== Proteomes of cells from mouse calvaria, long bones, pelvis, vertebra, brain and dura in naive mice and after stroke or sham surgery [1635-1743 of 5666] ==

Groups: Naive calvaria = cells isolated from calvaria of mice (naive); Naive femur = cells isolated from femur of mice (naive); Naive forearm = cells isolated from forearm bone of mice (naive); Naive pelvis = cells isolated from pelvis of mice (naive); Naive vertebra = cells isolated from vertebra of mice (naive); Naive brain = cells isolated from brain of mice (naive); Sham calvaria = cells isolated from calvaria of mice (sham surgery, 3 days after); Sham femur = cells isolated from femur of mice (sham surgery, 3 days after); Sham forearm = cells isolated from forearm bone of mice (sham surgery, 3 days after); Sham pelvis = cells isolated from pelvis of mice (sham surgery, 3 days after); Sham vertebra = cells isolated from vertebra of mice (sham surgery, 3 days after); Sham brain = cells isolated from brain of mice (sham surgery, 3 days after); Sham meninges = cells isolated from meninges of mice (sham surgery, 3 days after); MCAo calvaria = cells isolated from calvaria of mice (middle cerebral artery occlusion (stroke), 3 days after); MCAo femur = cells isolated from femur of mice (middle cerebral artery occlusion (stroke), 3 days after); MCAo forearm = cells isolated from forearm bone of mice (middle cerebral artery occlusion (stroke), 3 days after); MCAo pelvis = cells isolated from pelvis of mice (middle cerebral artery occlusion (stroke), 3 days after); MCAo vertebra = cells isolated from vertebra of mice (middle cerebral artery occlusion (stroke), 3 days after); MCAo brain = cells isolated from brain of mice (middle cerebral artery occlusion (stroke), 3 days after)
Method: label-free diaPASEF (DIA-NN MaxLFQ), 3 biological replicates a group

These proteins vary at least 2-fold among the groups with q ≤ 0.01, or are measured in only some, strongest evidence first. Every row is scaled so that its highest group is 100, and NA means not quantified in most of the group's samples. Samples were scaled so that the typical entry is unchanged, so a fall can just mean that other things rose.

gene_name,Naive calvaria,Naive femur,Naive forearm,Naive pelvis,Naive vertebra,Naive brain,Sham calvaria,Sham femur,Sham forearm,Sham pelvis,Sham vertebra,Sham brain,Sham meninges,MCAo calvaria,MCAo femur,MCAo forearm,MCAo pelvis,MCAo vertebra,MCAo brain
Nudt3,32,33,38,37,33,98,26,28,36,31,29,71,NA,29,24,29,29,30,100
Bag6,49,84,67,70,59,65,29,70,63,63,51,60,22,38,77,68,62,51,100
Cpne6,NA,NA,NA,NA,NA,94,NA,NA,NA,NA,17,100,NA,NA,NA,NA,NA,6,84
Rpl26,100,74,77,90,82,36,53,88,65,58,61,24,25,63,69,92,67,88,15
Arl3,28,26,30,28,29,72,14,26,23,28,23,62,20,25,27,21,23,22,100
Pacs1,26,25,23,28,23,100,21,21,23,20,21,56,NA,39,34,22,20,21,75
Avl9,NA,16,23,16,17,100,NA,16,32,18,20,68,NA,NA,25,23,29,NA,69
Tcn2,30,26,27,26,32,80,39,30,28,33,41,95,45,41,24,32,33,37,100
Ifi30,32,39,39,42,41,NA,41,53,54,67,51,NA,19,64,45,88,100,97,NA
Fbxo41,30,23,20,NA,15,24,51,20,20,16,NA,27,100,47,NA,23,NA,19,22
Endod1,35,29,32,24,41,100,11,33,33,31,50,78,34,NA,67,31,28,22,76
Q8R3Y5,NA,12,5,NA,NA,NA,NA,15,18,NA,NA,NA,NA,NA,NA,21,16,31,100
Glipr2,78,45,44,48,51,18,69,68,53,54,79,19,NA,100,53,75,55,76,25
Tpd52,19,42,44,40,38,30,16,41,38,45,34,66,9,32,41,38,39,33,100
Fkbp3,50,99,100,97,78,21,48,85,92,89,70,27,37,44,51,75,68,63,41
Brsk2,NA,NA,NA,NA,NA,100,NA,18,23,13,14,61,NA,NA,NA,NA,NA,NA,58
Chmp6,NA,20,13,NA,17,61,NA,NA,NA,12,23,77,NA,NA,NA,18,21,NA,100
Atg5,NA,20,16,15,21,100,NA,19,22,20,34,43,NA,NA,16,18,18,13,44
Drg1,65,54,59,59,48,26,41,57,43,47,37,22,30,40,100,46,54,48,16
Snrpd2,80,65,68,75,56,21,98,82,77,66,79,26,98,95,42,88,86,100,17
Angptl3,58,NA,15,19,42,20,100,NA,25,25,NA,NA,72,69,44,23,29,37,NA
Dgke,NA,NA,NA,NA,NA,69,NA,8,NA,NA,8,100,NA,NA,NA,8,NA,12,57
Sdhc,26,15,23,26,84,83,25,18,24,37,100,41,39,16,23,19,14,76,51
Chchd2,15,27,23,30,23,14,NA,99,65,71,60,51,28,25,22,58,61,42,100
Aup1,94,76,84,76,75,40,78,85,91,86,85,40,53,54,63,94,80,100,20
Usp5,32,45,44,44,36,76,31,55,52,45,39,100,22,42,27,47,47,36,86
Slc4a7,23,21,19,19,18,54,NA,17,19,16,21,57,100,NA,45,14,19,17,80
Hapln1,NA,NA,16,NA,58,100,NA,NA,9,NA,46,76,NA,NA,NA,NA,NA,62,64
S100a1,NA,8,9,7,11,36,NA,5,6,6,13,96,18,13,NA,11,13,10,100
Ranbp3,53,59,61,50,45,19,57,47,50,43,43,NA,23,48,100,55,49,37,12
Pi4k2a,15,11,10,9,14,21,NA,10,8,9,10,14,55,100,14,12,10,12,12
Lipe,41,34,42,27,30,NA,NA,30,38,39,34,NA,NA,NA,100,33,46,31,10
Trp53i11,NA,24,17,13,25,81,NA,14,18,16,26,100,63,36,NA,14,21,28,77
Fmo1,NA,11,13,8,23,NA,NA,7,10,10,21,NA,100,NA,NA,6,5,15,NA
Utp20,20,13,15,18,35,100,NA,12,13,22,16,NA,NA,NA,36,22,21,25,24
Hspg2,41,16,24,16,45,19,100,16,19,11,30,21,76,68,23,23,24,52,14
Recql4,NA,8,18,13,69,76,NA,15,33,26,77,28,36,NA,24,25,17,71,100
Pcca,29,29,27,31,69,67,29,24,25,35,59,59,100,26,28,26,32,51,48
Clpp,40,31,33,33,56,46,68,22,21,33,40,31,100,84,20,45,40,58,48
Bgn,69,13,25,25,62,NA,100,NA,28,21,46,NA,61,77,23,35,20,71,NA
Hdhd3,NA,NA,NA,NA,28,99,NA,NA,NA,16,26,66,100,NA,NA,NA,NA,23,80
Eef1a1,89,68,77,75,63,37,100,79,82,63,65,29,51,86,40,61,62,59,22
Ryr3/Ryr1/Ryr2,NA,NA,17,NA,90,70,NA,NA,NA,12,35,36,NA,NA,NA,21,16,100,42
Lpgat1,22,NA,13,NA,24,100,NA,25,29,22,29,60,NA,NA,NA,9,47,47,44
Enah,12,NA,NA,NA,NA,50,NA,NA,13,NA,14,79,23,NA,NA,NA,NA,NA,100
Cnmd,NA,NA,19,11,100,NA,73,8,30,10,91,NA,56,51,NA,31,NA,85,NA
Sec61g,79,51,46,45,57,16,83,55,53,69,61,18,100,46,11,28,29,44,17
Myo1c,94,45,58,57,94,40,49,47,45,52,79,31,100,55,55,54,50,89,17
Dmxl1,NA,17,11,19,13,46,NA,11,17,12,13,100,NA,NA,20,15,11,NA,29
Hgs,19,34,33,32,30,63,28,37,34,31,30,90,26,41,59,35,26,30,100
Farp1,NA,NA,NA,NA,9,100,NA,NA,NA,NA,10,80,36,NA,NA,NA,NA,NA,72
Glb1,89,72,74,82,97,33,100,60,59,71,76,21,81,90,85,71,82,86,20
Rab12,NA,NA,NA,NA,20,100,NA,16,11,18,17,65,NA,NA,NA,NA,NA,NA,48
Glt28d2,23,7,NA,19,37,NA,26,NA,NA,NA,24,NA,74,61,6,11,11,100,NA
Prdx5,61,75,93,83,90,97,48,94,100,97,90,85,23,45,42,59,77,66,92
Mpi,26,28,33,25,41,96,NA,33,32,33,43,100,NA,NA,17,29,35,40,61
Sdhd,47,22,31,36,100,93,58,17,19,20,46,29,84,NA,46,22,23,83,51
Mical3,NA,9,NA,NA,NA,72,NA,NA,NA,NA,NA,99,NA,NA,NA,NA,NA,NA,100
Col6a3,44,10,29,18,82,21,48,10,20,17,52,NA,47,41,21,22,19,100,11
Mmp11,31,NA,12,12,24,66,100,NA,8,8,14,NA,55,80,NA,13,14,17,41
Eif1/Eif1b,50,100,76,76,61,20,56,87,97,90,61,23,16,38,26,66,51,40,37
Ca2,57,100,79,95,69,21,58,69,66,58,59,15,33,64,54,71,53,32,22
Pias4,NA,4,8,25,9,NA,52,45,100,44,72,18,NA,34,84,24,39,25,NA
Rab39b,NA,NA,NA,NA,NA,100,NA,NA,NA,NA,10,61,NA,NA,NA,NA,NA,NA,63
Camk1d,NA,19,22,21,20,100,NA,17,22,20,21,53,NA,NA,18,18,22,24,97
Slc9a1,36,27,25,27,30,72,42,23,34,20,32,100,55,NA,25,22,22,29,62
Atp2b2,NA,NA,NA,NA,19,100,NA,NA,NA,NA,4,87,7,NA,NA,NA,NA,NA,76
Ap3d1,24,23,25,27,21,100,22,19,25,20,21,72,21,16,34,19,21,20,56
Cenpe,75,6,6,5,12,NA,100,7,8,7,8,NA,80,57,5,8,NA,NA,NA
Eif5a,65,78,100,82,67,23,43,64,57,48,50,42,11,37,36,70,68,43,29
Nckipsd,NA,11,NA,14,13,100,NA,NA,NA,NA,12,87,NA,20,NA,11,11,10,70
Abr,35,29,28,28,34,100,NA,22,25,19,20,70,NA,23,38,31,29,26,68
Arl6ip1,34,17,25,21,25,66,48,24,25,23,40,79,25,35,20,31,38,33,100
Dok3,67,87,92,89,81,18,71,93,88,100,82,22,NA,56,81,83,92,70,NA
Ppm1g,51,100,76,77,58,NA,45,88,79,73,62,19,NA,63,42,85,73,52,13
Nr2e3,NA,45,35,47,62,77,NA,NA,14,15,37,NA,NA,NA,35,47,40,59,100
Pgm1,38,32,43,48,80,77,47,41,44,59,100,78,31,33,28,44,52,93,63
Pnpla7,NA,31,38,44,40,19,NA,41,40,48,45,NA,NA,35,100,38,41,59,9
Chp1,21,28,28,27,32,60,24,25,25,29,32,79,38,22,19,21,18,18,100
Gstm1,57,48,52,56,56,77,46,100,72,65,65,96,17,82,47,91,77,64,85
Hmmr,NA,36,26,27,20,100,NA,33,33,24,21,NA,NA,NA,22,24,22,NA,64
Lxn,22,22,24,20,28,100,17,16,17,19,23,40,32,19,35,20,27,27,81
Aldh4a1,29,26,25,27,67,38,39,29,29,34,64,52,100,36,33,40,35,61,49
Gprin1,NA,NA,NA,NA,NA,40,NA,7,NA,NA,NA,100,NA,NA,NA,NA,NA,NA,99
Nutf2,41,44,57,51,44,52,30,43,47,49,45,24,14,31,100,43,51,34,65
Myl9,33,50,50,23,41,14,41,46,35,31,19,11,100,29,25,27,26,28,10
Tomm5,13,21,17,20,21,37,NA,24,18,18,25,95,NA,41,24,26,23,21,100
Myot,NA,NA,14,11,50,NA,23,NA,11,14,47,NA,NA,20,14,16,8,100,NA
Copb2,100,65,75,70,71,36,76,61,58,59,60,29,55,83,67,69,78,74,23
Ahsp,24,100,59,78,50,NA,16,77,53,52,36,NA,NA,19,30,56,33,16,NA
Ptpn9,16,13,18,14,17,100,22,12,15,17,16,50,NA,NA,23,19,14,28,50
Rpl4,69,36,45,45,45,29,31,66,59,53,65,34,29,49,35,49,53,100,18
Msrb2,NA,18,NA,22,33,48,NA,24,17,24,31,92,NA,NA,NA,17,NA,39,100
Synj2,100,NA,24,NA,NA,NA,NA,NA,NA,NA,NA,6,NA,NA,NA,NA,NA,36,7
Serf2,27,36,28,40,42,NA,50,100,97,66,65,NA,NA,28,NA,38,26,15,NA
Phactr1,NA,NA,NA,NA,NA,70,NA,NA,NA,NA,7,70,NA,NA,NA,NA,NA,NA,100
Eif2s1,100,85,86,82,70,38,81,99,75,77,65,34,42,88,72,84,93,78,32
Sh3gl1,30,32,35,37,36,60,NA,28,26,28,22,90,NA,27,30,31,32,28,100
Abhd5,38,37,52,48,43,26,45,78,95,100,95,28,NA,73,76,67,87,93,20
Rab18,40,37,37,35,45,97,33,26,21,28,36,63,38,46,21,27,36,36,100
Clvs1,NA,NA,NA,NA,NA,100,NA,NA,NA,NA,8,82,NA,NA,NA,NA,NA,NA,87
H2ax/H2ac21,22,67,75,79,55,14,25,100,88,90,75,36,12,53,97,75,77,52,32
Rab1b,30,28,28,26,25,52,26,20,18,25,25,100,29,32,7,45,39,38,75
Stx7,22,32,30,30,30,42,19,32,30,26,25,63,15,32,23,40,37,27,100
Hnrnpul1,95,63,72,66,61,23,100,82,89,83,87,43,72,75,81,80,78,79,26
Slc25a1,46,16,23,38,58,69,40,17,27,29,80,62,100,32,34,33,32,67,67
Ogt,51,41,41,41,34,100,42,37,36,34,30,92,29,44,48,42,38,30,83
Rnf128,32,8,13,10,NA,NA,100,12,NA,NA,12,NA,69,35,NA,16,14,11,NA
Tmem11,29,11,19,20,40,92,NA,35,63,47,82,54,86,NA,100,11,31,63,67